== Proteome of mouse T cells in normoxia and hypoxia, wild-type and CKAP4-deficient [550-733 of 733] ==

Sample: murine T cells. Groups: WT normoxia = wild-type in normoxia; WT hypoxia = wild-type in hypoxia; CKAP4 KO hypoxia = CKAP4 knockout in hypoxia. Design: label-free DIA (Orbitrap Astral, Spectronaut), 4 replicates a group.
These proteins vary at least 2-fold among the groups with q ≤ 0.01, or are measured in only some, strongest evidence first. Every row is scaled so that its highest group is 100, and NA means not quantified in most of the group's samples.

Gatm (Glycine amidinotransferase, mitochondrial) [Q9D964]: WT normoxia = 35, WT hypoxia = 80, CKAP4 KO hypoxia = 100; Tmem87a (Transmembrane protein 87A) [Q8BXN9]: WT normoxia = 49, WT hypoxia = 91, CKAP4 KO hypoxia = 100; Slc12a7 (Solute carrier family 12 member 7) [Q9WVL3]: WT normoxia = 34, WT hypoxia = 62, CKAP4 KO hypoxia = 100; Lias (Lipoyl synthase, mitochondrial) [Q99M04]: WT normoxia = 35, WT hypoxia = 71, CKAP4 KO hypoxia = 100; Ergic2 (Endoplasmic reticulum-Golgi intermediate compartment protein 2) [Q9CR89]: WT normoxia = 49, WT hypoxia = 84, CKAP4 KO hypoxia = 100; Itm2c (Integral membrane protein 2C) [Q91VK4]: WT normoxia = 43, WT hypoxia = 72, CKAP4 KO hypoxia = 100; Rspry1 (RING finger and SPRY domain-containing protein 1) [Q8BVR6]: WT normoxia = 40, WT hypoxia = 82, CKAP4 KO hypoxia = 100; Lyrm1 (LYR motif-containing protein 1) [Q9CQB7]: WT normoxia = 36, WT hypoxia = 77, CKAP4 KO hypoxia = 100; Slc28a2 (Sodium/nucleoside cotransporter 2) [O88627]: WT normoxia = 37, WT hypoxia = 72, CKAP4 KO hypoxia = 100; Cmtm6 (CKLF-like MARVEL transmembrane domain-containing protein 6) [Q9CZ69]: WT normoxia = 35, WT hypoxia = 68, CKAP4 KO hypoxia = 100; Rap2b (Ras-related protein Rap-2b) [P61226]: WT normoxia = 44, WT hypoxia = 83, CKAP4 KO hypoxia = 100; Etfdh (Electron transfer flavoprotein-ubiquinone oxidoreductase, mitochondrial) [Q921G7]: WT normoxia = 34, WT hypoxia = 69, CKAP4 KO hypoxia = 100; Adam17 (Disintegrin and metalloproteinase domain-containing protein 17) [Q9Z0F8]: WT normoxia = 46, WT hypoxia = 78, CKAP4 KO hypoxia = 100.
Pon3 (Serum paraoxonase/lactonase 3) [Q62087]: WT normoxia = 47, WT hypoxia = 100, CKAP4 KO hypoxia = 94; Emb (Embigin) [P21995]: WT normoxia = 43, WT hypoxia = 79, CKAP4 KO hypoxia = 100; Cyb5r3 (NADH-cytochrome b5 reductase 3) [Q9DCN2]: WT normoxia = 49, WT hypoxia = 85, CKAP4 KO hypoxia = 100; Slc35b2 (Adenosine 3'-phospho 5'-phosphosulfate transporter 1) [Q91ZN5]: WT normoxia = 48, WT hypoxia = 80, CKAP4 KO hypoxia = 100; M6pr (Cation-dependent mannose-6-phosphate receptor) [P24668]: WT normoxia = 43, WT hypoxia = 75, CKAP4 KO hypoxia = 100; Mcee (Methylmalonyl-CoA epimerase, mitochondrial) [Q9D1I5]: WT normoxia = 37, WT hypoxia = 74, CKAP4 KO hypoxia = 100; Atp2c1 (Calcium-transporting ATPase type 2C member 1) [Q80XR2]: WT normoxia = 46, WT hypoxia = 78, CKAP4 KO hypoxia = 100; Itfg1 (T-cell immunomodulatory protein) [Q99KW9]: WT normoxia = 42, WT hypoxia = 71, CKAP4 KO hypoxia = 100; Yes1 (Tyrosine-protein kinase Yes) [Q04736]: WT normoxia = 41, WT hypoxia = 76, CKAP4 KO hypoxia = 100; Cemip2 (Cell surface hyaluronidase) [Q5FWI3]: WT normoxia = 40, WT hypoxia = 89, CKAP4 KO hypoxia = 100; Pycr2 (Pyrroline-5-carboxylate reductase 2) [Q922Q4]: WT normoxia = 40, WT hypoxia = 79, CKAP4 KO hypoxia = 100; Atp11a (Phospholipid-transporting ATPase IH) [P98197]: WT normoxia = 36, WT hypoxia = 80, CKAP4 KO hypoxia = 100; Atp11b (Phospholipid-transporting ATPase IF) [Q6DFW5]: WT normoxia = 44, WT hypoxia = 77, CKAP4 KO hypoxia = 100.
Vti1b (Vesicle transport through interaction with t-SNAREs homolog 1B) [O88384]: WT normoxia = 48, WT hypoxia = 83, CKAP4 KO hypoxia = 100; Tmcc1 (Transmembrane and coiled-coil domains protein 1) [Q69ZZ6]: WT normoxia = 38, WT hypoxia = 100, CKAP4 KO hypoxia = 84; Ugt1a7 (UDP-glucuronosyltransferase 1A7) [Q6ZQM8]: WT normoxia = 45, WT hypoxia = 69, CKAP4 KO hypoxia = 100; Stard3 (StAR-related lipid transfer protein 3) [Q61542]: WT normoxia = 39, WT hypoxia = 78, CKAP4 KO hypoxia = 100; Jak1 (Tyrosine-protein kinase JAK1) [P52332]: WT normoxia = 47, WT hypoxia = 74, CKAP4 KO hypoxia = 100; S1pr4 (Sphingosine 1-phosphate receptor 4) [Q9Z0L1]: WT normoxia = 49, WT hypoxia = 86, CKAP4 KO hypoxia = 100; Adcy3 (Adenylate cyclase type 3) [Q8VHH7]: WT normoxia = 34, WT hypoxia = 55, CKAP4 KO hypoxia = 100; Fyn (Tyrosine-protein kinase Fyn) [P39688]: WT normoxia = 43, WT hypoxia = 84, CKAP4 KO hypoxia = 100; H2-K1 (H-2 class I histocompatibility antigen, K-B alpha chain) [P01901]: WT normoxia = 46, WT hypoxia = 72, CKAP4 KO hypoxia = 100; Cmah (Cytidine monophosphate-N-acetylneuraminic acid hydroxylase) [Q61419]: WT normoxia = 100, WT hypoxia = 72, CKAP4 KO hypoxia = 49; Ptpre (Receptor-type tyrosine-protein phosphatase epsilon) [P49446]: WT normoxia = 47, WT hypoxia = 73, CKAP4 KO hypoxia = 100; Coa5 (Cytochrome c oxidase assembly factor 5) [Q99M07]: WT normoxia = 100, WT hypoxia = 49, CKAP4 KO hypoxia = 76; Trabd (TraB domain-containing protein) [Q99JY4]: WT normoxia = 42, WT hypoxia = 77, CKAP4 KO hypoxia = 100.
Itgb2 (Integrin beta-2) [P11835]: WT normoxia = 46, WT hypoxia = 71, CKAP4 KO hypoxia = 100; Rap2c (Ras-related protein Rap-2c) [Q8BU31]: WT normoxia = 39, WT hypoxia = 66, CKAP4 KO hypoxia = 100; Tspo (Translocator protein) [P50637]: WT normoxia = 41, WT hypoxia = 100, CKAP4 KO hypoxia = 97; Scamp2 (Secretory carrier-associated membrane protein 2) [Q9ERN0]: WT normoxia = 39, WT hypoxia = 72, CKAP4 KO hypoxia = 100; Sigirr (Single Ig IL-1-related receptor) [Q9JLZ8]: WT normoxia = 44, WT hypoxia = 80, CKAP4 KO hypoxia = 100; Mgst3 (Glutathione S-transferase 3, mitochondrial) [Q9CPU4]: WT normoxia = 43, WT hypoxia = 94, CKAP4 KO hypoxia = 100; Slc29a3 (Equilibrative nucleoside transporter 3) [Q99P65]: WT normoxia = 40, WT hypoxia = 87, CKAP4 KO hypoxia = 100; Slc7a6 (Y+L amino acid transporter 2) [Q8BGK6]: WT normoxia = 35, WT hypoxia = 65, CKAP4 KO hypoxia = 100; Cdkn2b (Cyclin-dependent kinase 4 inhibitor B) [P55271]: WT normoxia = 100, WT hypoxia = 40, CKAP4 KO hypoxia = NA; Tmem168 (Transmembrane protein 168) [Q91VX9]: WT normoxia = 49, WT hypoxia = 91, CKAP4 KO hypoxia = 100; Yipf6 (Protein YIPF6) [Q8BR70]: WT normoxia = 42, WT hypoxia = 80, CKAP4 KO hypoxia = 100; Slc25a46 (Mitochondrial outer membrane protein SLC25A46) [Q9CQS4]: WT normoxia = 38, WT hypoxia = 74, CKAP4 KO hypoxia = 100; Pttg1ip (Pituitary tumor-transforming gene 1 protein-interacting protein) [Q8R143]: WT normoxia = 44, WT hypoxia = 66, CKAP4 KO hypoxia = 100.
Mtx1 (Metaxin-1) [P47802]: WT normoxia = 38, WT hypoxia = 73, CKAP4 KO hypoxia = 100; Vdac3 (Non-selective voltage-gated ion channel VDAC3) [Q60931]: WT normoxia = 38, WT hypoxia = 73, CKAP4 KO hypoxia = 100; Slc35e2a (Solute carrier family 35 member E2A) [Q8C811]: WT normoxia = 39, WT hypoxia = 80, CKAP4 KO hypoxia = 100; Il2rg (Cytokine receptor common subunit gamma) [P34902]: WT normoxia = 48, WT hypoxia = 63, CKAP4 KO hypoxia = 100; Isoc2b (Isochorismatase domain-containing protein 2B) [Q9DCC7]: WT normoxia = 40, WT hypoxia = 96, CKAP4 KO hypoxia = 100; Serinc1 (Serine incorporator 1) [Q9QZI8]: WT normoxia = 49, WT hypoxia = 78, CKAP4 KO hypoxia = 100; Tmc6 (Transmembrane channel-like protein 6) [Q7TN60]: WT normoxia = 44, WT hypoxia = 71, CKAP4 KO hypoxia = 100; Tm9sf2 (Transmembrane 9 superfamily member 2) [P58021]: WT normoxia = 47, WT hypoxia = 84, CKAP4 KO hypoxia = 100; P2ry14 (P2Y purinoceptor 14) [Q9ESG6]: WT normoxia = 35, WT hypoxia = 68, CKAP4 KO hypoxia = 100; Tmem59 (Transmembrane protein 59) [Q9QY73]: WT normoxia = 47, WT hypoxia = 68, CKAP4 KO hypoxia = 100; Lrrc8a (Volume-regulated anion channel subunit LRRC8A) [Q80WG5]: WT normoxia = 46, WT hypoxia = 83, CKAP4 KO hypoxia = 100; Slc12a4 (Solute carrier family 12 member 4) [Q9JIS8]: WT normoxia = 40, WT hypoxia = 68, CKAP4 KO hypoxia = 100; Abhd10 (Palmitoyl-protein thioesterase ABHD10, mitochondrial) [Q6PE15]: WT normoxia = 41, WT hypoxia = 73, CKAP4 KO hypoxia = 100.
Cd226 (CD226 antigen) [Q8K4F0]: WT normoxia = 47, WT hypoxia = 79, CKAP4 KO hypoxia = 100; Erbin (Erbin) [Q80TH2]: WT normoxia = 43, WT hypoxia = 75, CKAP4 KO hypoxia = 100; Tmem126a (Transmembrane protein 126A) [Q9D8Y1]: WT normoxia = 41, WT hypoxia = 89, CKAP4 KO hypoxia = 100; Gpr107 (Protein GPR107) [Q8BUV8]: WT normoxia = 47, WT hypoxia = 83, CKAP4 KO hypoxia = 100; Lyrm4 (LYR motif-containing protein 4) [Q8K215]: WT normoxia = 47, WT hypoxia = 79, CKAP4 KO hypoxia = 100; Slc39a7 (Zinc transporter SLC39A7) [Q31125]: WT normoxia = 45, WT hypoxia = 100, CKAP4 KO hypoxia = 58; Tpcn1 (Two pore calcium channel protein 1) [Q9EQJ0]: WT normoxia = 45, WT hypoxia = 83, CKAP4 KO hypoxia = 100; Zfand5 (AN1-type zinc finger protein 5) [O88878]: WT normoxia = 100, WT hypoxia = 45, CKAP4 KO hypoxia = 58; Tmem9b (Transmembrane protein 9B) [Q9JJR8]: WT normoxia = 44, WT hypoxia = 76, CKAP4 KO hypoxia = 100; Fbxl20 (F-box/LRR-repeat protein 20) [Q9CZV8]: WT normoxia = 48, WT hypoxia = 91, CKAP4 KO hypoxia = 100; Vamp8 (Vesicle-associated membrane protein 8) [O70404]: WT normoxia = 46, WT hypoxia = 75, CKAP4 KO hypoxia = 100; Decr1 (2,4-dienoyl-CoA reductase [(3E)-enoyl-CoA-producing], mitochondrial) [Q9CQ62]: WT normoxia = 37, WT hypoxia = 71, CKAP4 KO hypoxia = 100; Irgm1 (Immunity-related GTPase family M protein 1) [Q60766]: WT normoxia = 43, WT hypoxia = 79, CKAP4 KO hypoxia = 100.
Cpm (Carboxypeptidase M) [Q80V42]: WT normoxia = 40, WT hypoxia = 81, CKAP4 KO hypoxia = 100; Stx8 (Syntaxin-8) [O88983]: WT normoxia = 49, WT hypoxia = 72, CKAP4 KO hypoxia = 100; Marchf5 (E3 ubiquitin-protein ligase MARCHF5) [Q3KNM2]: WT normoxia = 41, WT hypoxia = 71, CKAP4 KO hypoxia = 100; Coq9 (Ubiquinone biosynthesis protein COQ9, mitochondrial) [Q8K1Z0]: WT normoxia = 39, WT hypoxia = 73, CKAP4 KO hypoxia = 100; Mtarc2 (Mitochondrial amidoxime reducing component 2) [Q922Q1]: WT normoxia = 41, WT hypoxia = 81, CKAP4 KO hypoxia = 100; Ccr4 (C-C chemokine receptor type 4) [P51680]: WT normoxia = 47, WT hypoxia = 91, CKAP4 KO hypoxia = 100; Nptn (Neuroplastin) [P97300]: WT normoxia = 41, WT hypoxia = 64, CKAP4 KO hypoxia = 100; Cd81 (CD81 antigen) [P35762]: WT normoxia = 39, WT hypoxia = 100, CKAP4 KO hypoxia = 70; Mgat4a (Alpha-1,3-mannosyl-glycoprotein 4-beta-N-acetylglucosaminyltransferase A) [Q812G0]: WT normoxia = 45, WT hypoxia = 66, CKAP4 KO hypoxia = 100; Rab35 (Ras-related protein Rab-35) [Q6PHN9]: WT normoxia = 44, WT hypoxia = 72, CKAP4 KO hypoxia = 100; Slc25a30 (Kidney mitochondrial carrier protein 1) [Q9CR58]: WT normoxia = 39, WT hypoxia = 74, CKAP4 KO hypoxia = 100; Cdkn2d (Cyclin-dependent kinase 4 inhibitor D) [Q60773]: WT normoxia = 100, WT hypoxia = 62, CKAP4 KO hypoxia = 49; Rab8b (Ras-related protein Rab-8B) [P61028]: WT normoxia = 49, WT hypoxia = 81, CKAP4 KO hypoxia = 100.
Ubxn2b (UBX domain-containing protein 2B) [Q0KL01]: WT normoxia = 100, WT hypoxia = 50, CKAP4 KO hypoxia = 40; Gk5 (Glycerol kinase 5) [Q8BX05]: WT normoxia = 49, WT hypoxia = 96, CKAP4 KO hypoxia = 100; Dglucy (D-glutamate cyclase, mitochondrial) [Q8BH86]: WT normoxia = 42, WT hypoxia = 81, CKAP4 KO hypoxia = 100; Ndufaf1 (Complex I intermediate-associated protein 30, mitochondrial) [Q9CWX2]: WT normoxia = 40, WT hypoxia = 77, CKAP4 KO hypoxia = 100; Atrn (Attractin) [Q9WU60]: WT normoxia = 49, WT hypoxia = 66, CKAP4 KO hypoxia = 100; Sfxn2 (Sideroflexin-2) [Q925N2]: WT normoxia = 40, WT hypoxia = 78, CKAP4 KO hypoxia = 100; Lmtk2 (Serine/threonine-protein kinase LMTK2) [Q3TYD6]: WT normoxia = 44, WT hypoxia = 80, CKAP4 KO hypoxia = 100; Tmem38b (Trimeric intracellular cation channel type B) [Q9DAV9]: WT normoxia = 47, WT hypoxia = 100, CKAP4 KO hypoxia = 87; Tspan4 (Tetraspanin-4) [Q9DCK3]: WT normoxia = 43, WT hypoxia = 89, CKAP4 KO hypoxia = 100; Col6a2 (Collagen alpha-2(VI) chain) [Q02788]: WT normoxia = NA, WT hypoxia = 40, CKAP4 KO hypoxia = 100; Lat2 (Linker for activation of T-cells family member 2) [Q9JHL0]: WT normoxia = 38, WT hypoxia = 40, CKAP4 KO hypoxia = 100; Zdhhc13 (Palmitoyltransferase ZDHHC13) [Q9CWU2]: WT normoxia = 48, WT hypoxia = 75, CKAP4 KO hypoxia = 100; Cd5 (T-cell surface glycoprotein CD5) [P13379]: WT normoxia = 42, WT hypoxia = 75, CKAP4 KO hypoxia = 100.
Stx4 (Syntaxin-4) [P70452]: WT normoxia = 44, WT hypoxia = 71, CKAP4 KO hypoxia = 100; Mtch2 (Mitochondrial carrier homolog 2) [Q791V5]: WT normoxia = 39, WT hypoxia = 70, CKAP4 KO hypoxia = 100; Nipsnap3b (Protein NipSnap homolog 3B) [Q9CQE1]: WT normoxia = 42, WT hypoxia = 75, CKAP4 KO hypoxia = 100; Ctla4 (Cytotoxic T-lymphocyte protein 4) [P09793]: WT normoxia = 50, WT hypoxia = 65, CKAP4 KO hypoxia = 100; Sppl2a (Signal peptide peptidase-like 2A) [Q9JJF9]: WT normoxia = 47, WT hypoxia = 62, CKAP4 KO hypoxia = 100; Itprip (Inositol 1,4,5-trisphosphate receptor-interacting protein) [Q3TNL8]: WT normoxia = 48, WT hypoxia = 92, CKAP4 KO hypoxia = 100; Gngt2 (Guanine nucleotide-binding protein G(I)/G(S)/G(O) subunit gamma-T2) [Q61017]: WT normoxia = 50, WT hypoxia = 93, CKAP4 KO hypoxia = 100; Cmpk2 (UMP-CMP kinase 2, mitochondrial) [Q3U5Q7]: WT normoxia = 100, WT hypoxia = 44, CKAP4 KO hypoxia = 55; Mgat1 (Alpha-1,3-mannosyl-glycoprotein 2-beta-N-acetylglucosaminyltransferase) [P27808]: WT normoxia = 49, WT hypoxia = 73, CKAP4 KO hypoxia = 100; Slc35f2 (Solute carrier family 35 member F2) [Q7TML3]: WT normoxia = 43, WT hypoxia = 71, CKAP4 KO hypoxia = 100; Tmem165 (Putative divalent cation/proton antiporter TMEM165) [P52875]: WT normoxia = 49, WT hypoxia = 80, CKAP4 KO hypoxia = 100; Plp2 (Proteolipid protein 2) [Q9R1Q7]: WT normoxia = 46, WT hypoxia = 72, CKAP4 KO hypoxia = 100; Pik3r6 (Phosphoinositide 3-kinase regulatory subunit 6) [Q3U6Q4]: WT normoxia = 43, WT hypoxia = 55, CKAP4 KO hypoxia = 100.
Pomgnt1 (Protein O-linked-mannose beta-1,2-N-acetylglucosaminyltransferase 1) [Q91X88]: WT normoxia = 44, WT hypoxia = 71, CKAP4 KO hypoxia = 100; Nmnat3 (Nicotinamide/nicotinic acid mononucleotide adenylyltransferase 3) [Q99JR6]: WT normoxia = 46, WT hypoxia = 89, CKAP4 KO hypoxia = 100; Tox (Thymocyte selection-associated high mobility group box protein TOX) [Q66JW3]: WT normoxia = 71, WT hypoxia = 100, CKAP4 KO hypoxia = 45; Mt2 (Metallothionein-2) [P02798]: WT normoxia = 50, WT hypoxia = 71, CKAP4 KO hypoxia = 100; Pecam1 (Platelet endothelial cell adhesion molecule) [Q08481]: WT normoxia = 42, WT hypoxia = 71, CKAP4 KO hypoxia = 100; Tspan13 (Tetraspanin-13) [Q9D8C2]: WT normoxia = 47, WT hypoxia = 79, CKAP4 KO hypoxia = 100; Bcl2l13 (Bcl-2-like protein 13) [P59017]: WT normoxia = 50, WT hypoxia = 81, CKAP4 KO hypoxia = 100; Qsox2 (Sulfhydryl oxidase 2) [Q3TMX7]: WT normoxia = 49, WT hypoxia = 78, CKAP4 KO hypoxia = 100; Polr3h (DNA-directed RNA polymerase III subunit RPC8) [Q9D2C6]: WT normoxia = 100, WT hypoxia = 44, CKAP4 KO hypoxia = 95; Arl13b (ADP-ribosylation factor-like protein 13B) [Q640N2]: WT normoxia = 42, WT hypoxia = 66, CKAP4 KO hypoxia = 100; Glud1 (Glutamate dehydrogenase 1, mitochondrial) [P26443]: WT normoxia = 41, WT hypoxia = 71, CKAP4 KO hypoxia = 100; Acot13 (Acyl-coenzyme A thioesterase 13) [Q9CQR4]: WT normoxia = 42, WT hypoxia = 77, CKAP4 KO hypoxia = 100; Cisd1 (CDGSH iron-sulfur domain-containing protein 1) [Q91WS0]: WT normoxia = 42, WT hypoxia = 74, CKAP4 KO hypoxia = 100.
Tomm70 (Mitochondrial import receptor subunit TOM70) [Q9CZW5]: WT normoxia = 40, WT hypoxia = 73, CKAP4 KO hypoxia = 100; Spryd7 (SPRY domain-containing protein 7) [Q3TFQ1]: WT normoxia = 50, WT hypoxia = 78, CKAP4 KO hypoxia = 100; Zdhhc2 (Palmitoyltransferase ZDHHC2) [P59267]: WT normoxia = 44, WT hypoxia = 72, CKAP4 KO hypoxia = 100; Ptprc (Receptor-type tyrosine-protein phosphatase C) [P06800]: WT normoxia = 46, WT hypoxia = 72, CKAP4 KO hypoxia = 100; Golm1 (Golgi membrane protein 1) [Q91XA2]: WT normoxia = 49, WT hypoxia = 73, CKAP4 KO hypoxia = 100; Acp2 (Lysosomal acid phosphatase) [P24638]: WT normoxia = 49, WT hypoxia = 78, CKAP4 KO hypoxia = 100; Bnip3l (BCL2/adenovirus E1B 19 kDa protein-interacting protein 3-like) [Q9Z2F7]: WT normoxia = 50, WT hypoxia = 80, CKAP4 KO hypoxia = 100; Tmem30a (Cell cycle control protein 50A) [Q8VEK0]: WT normoxia = 48, WT hypoxia = 77, CKAP4 KO hypoxia = 100; Dbt (Lipoamide acyltransferase component of branched-chain alpha-keto acid dehydrogenase complex, mitochondrial) [P53395]: WT normoxia = 42, WT hypoxia = 77, CKAP4 KO hypoxia = 100; Dag1 (Dystroglycan 1) [Q62165]: WT normoxia = 48, WT hypoxia = 92, CKAP4 KO hypoxia = 100; Extl3 (Exostosin-like 3) [Q9WVL6]: WT normoxia = 46, WT hypoxia = 81, CKAP4 KO hypoxia = 100; Lck (Proto-oncogene tyrosine-protein kinase LCK) [P06240]: WT normoxia = 49, WT hypoxia = 75, CKAP4 KO hypoxia = 100; Fahd2a (Oxaloacetate tautomerase Fahd2a, mitochondrial) [Q3TC72]: WT normoxia = 41, WT hypoxia = 68, CKAP4 KO hypoxia = 100.
Alg12 (Dol-P-Man:Man(7)GlcNAc(2)-PP-Dol alpha-1,6-mannosyltransferase) [Q8VDB2]: WT normoxia = 44, WT hypoxia = 86, CKAP4 KO hypoxia = 100; H2-Q10 (H-2 class I histocompatibility antigen, Q10 alpha chain) [P01898]: WT normoxia = 48, WT hypoxia = 73, CKAP4 KO hypoxia = 100; Hccs (Holocytochrome c-type synthase) [P53702]: WT normoxia = 45, WT hypoxia = 79, CKAP4 KO hypoxia = 100; Stoml2 (Stomatin-like protein 2, mitochondrial) [Q99JB2]: WT normoxia = 44, WT hypoxia = 74, CKAP4 KO hypoxia = 100; Bphl (Serine hydrolase BPHL) [Q8R164]: WT normoxia = 42, WT hypoxia = 79, CKAP4 KO hypoxia = 100; Txn2 (Thioredoxin, mitochondrial) [P97493]: WT normoxia = 48, WT hypoxia = 77, CKAP4 KO hypoxia = 100; Dnaja3 (DnaJ homolog subfamily A member 3, mitochondrial) [Q99M87]: WT normoxia = 44, WT hypoxia = 81, CKAP4 KO hypoxia = 100; Rbm47 (RNA-binding protein 47) [Q91WT8]: WT normoxia = 45, WT hypoxia = 64, CKAP4 KO hypoxia = 100; Il7r (Interleukin-7 receptor subunit alpha) [P16872]: WT normoxia = 44, WT hypoxia = 66, CKAP4 KO hypoxia = 100; Scarb1 (Scavenger receptor class B member 1) [Q61009]: WT normoxia = 46, WT hypoxia = 59, CKAP4 KO hypoxia = 100; Ldlr (Low-density lipoprotein receptor) [P35951]: WT normoxia = 47, WT hypoxia = 61, CKAP4 KO hypoxia = 100; Abcb1a (ATP-dependent translocase ABCB1) [P21447]: WT normoxia = 43, WT hypoxia = 69, CKAP4 KO hypoxia = 100; Atp5f1c (ATP synthase F(1) complex subunit gamma, mitochondrial) [Q91VR2]: WT normoxia = 43, WT hypoxia = 71, CKAP4 KO hypoxia = 100.
Trac (T-cell receptor alpha chain constant) [P01849]: WT normoxia = 45, WT hypoxia = 67, CKAP4 KO hypoxia = 100; Fam20a (Pseudokinase FAM20A) [Q8CID3]: WT normoxia = 80, WT hypoxia = 48, CKAP4 KO hypoxia = 100; Ptpra (Receptor-type tyrosine-protein phosphatase alpha) [P18052]: WT normoxia = 47, WT hypoxia = 72, CKAP4 KO hypoxia = 100; Pip4p1 (Type 1 phosphatidylinositol 4,5-bisphosphate 4-phosphatase) [Q3TWL2]: WT normoxia = 49, WT hypoxia = 79, CKAP4 KO hypoxia = 100; Lmbrd2 (G-protein coupled receptor-associated protein LMBRD2) [Q8C561]: WT normoxia = 43, WT hypoxia = 65, CKAP4 KO hypoxia = 100; Rhof (Rho-related GTP-binding protein RhoF) [Q8BYP3]: WT normoxia = 46, WT hypoxia = 63, CKAP4 KO hypoxia = 100; Tpk1 (Thiamine pyrophosphokinase 1) [Q9R0M5]: WT normoxia = 100, WT hypoxia = 48, CKAP4 KO hypoxia = 50; Atp5f1b (ATP synthase F(1) complex catalytic subunit beta, mitochondrial) [P56480]: WT normoxia = 43, WT hypoxia = 71, CKAP4 KO hypoxia = 100; Glg1 (Golgi apparatus protein 1) [Q61543]: WT normoxia = 50, WT hypoxia = 71, CKAP4 KO hypoxia = 100; Tmem163 (Transmembrane protein 163) [Q8C996]: WT normoxia = 49, WT hypoxia = 64, CKAP4 KO hypoxia = 100; Eci2 (Enoyl-CoA delta isomerase 2) [Q9WUR2]: WT normoxia = 50, WT hypoxia = 76, CKAP4 KO hypoxia = 100; Lmbrd1 (Lysosomal cobalamin transport escort protein LMBD1) [Q8K0B2]: WT normoxia = 47, WT hypoxia = 83, CKAP4 KO hypoxia = 100; Hibadh (3-hydroxyisobutyrate dehydrogenase, mitochondrial) [Q99L13]: WT normoxia = 45, WT hypoxia = 84, CKAP4 KO hypoxia = 100.
Txnrd2 (Thioredoxin reductase 2, mitochondrial) [Q9JLT4]: WT normoxia = 48, WT hypoxia = 77, CKAP4 KO hypoxia = 100; Cd247 (T-cell surface glycoprotein CD3 zeta chain) [P24161]: WT normoxia = 49, WT hypoxia = 72, CKAP4 KO hypoxia = 100; Gdpd1 (Lysophospholipase D GDPD1) [Q9CRY7]: WT normoxia = 48, WT hypoxia = 97, CKAP4 KO hypoxia = 100; Galnt4 (Polypeptide N-acetylgalactosaminyltransferase 4) [O08832]: WT normoxia = 48, WT hypoxia = 66, CKAP4 KO hypoxia = 100; Fkrp (Ribitol 5-phosphate transferase FKRP) [Q8CG64]: WT normoxia = 46, WT hypoxia = 75, CKAP4 KO hypoxia = 100; Hvcn1 (Voltage-gated hydrogen channel 1) [Q3U2S8]: WT normoxia = 46, WT hypoxia = 83, CKAP4 KO hypoxia = 100; Clcn5 (H(+)/Cl(-) exchange transporter 5) [Q9WVD4]: WT normoxia = 49, WT hypoxia = 69, CKAP4 KO hypoxia = 100; H2-Ab1 (H-2 class II histocompatibility antigen, A beta chain) [P14483]: WT normoxia = 49, WT hypoxia = 92, CKAP4 KO hypoxia = 100; Noct (Nocturnin) [O35710]: WT normoxia = 50, WT hypoxia = 88, CKAP4 KO hypoxia = 100; B3GNT2 (N-acetyllactosaminide beta-1,3-N-acetylglucosaminyltransferase 2) [Q9Z222]: WT normoxia = 50, WT hypoxia = 75, CKAP4 KO hypoxia = 100; Zmat1 (Zinc finger matrin-type protein 1) [Q3V0C1]: WT normoxia = 49, WT hypoxia = 81, CKAP4 KO hypoxia = 100; Rap1b (Ras-related protein Rap-1b) [Q99JI6]: WT normoxia = 49, WT hypoxia = 66, CKAP4 KO hypoxia = 100; Ndst1 (Bifunctional heparan sulfate N-deacetylase/N-sulfotransferase 1) [Q3UHN9]: WT normoxia = 50, WT hypoxia = 56, CKAP4 KO hypoxia = 100.
Extl2 (Exostosin-like 2) [Q9ES89]: WT normoxia = 50, WT hypoxia = 94, CKAP4 KO hypoxia = 100; Uqcc2 (Ubiquinol-cytochrome c reductase complex assembly factor 2) [Q9CQY6]: WT normoxia = 49, WT hypoxia = 78, CKAP4 KO hypoxia = 100.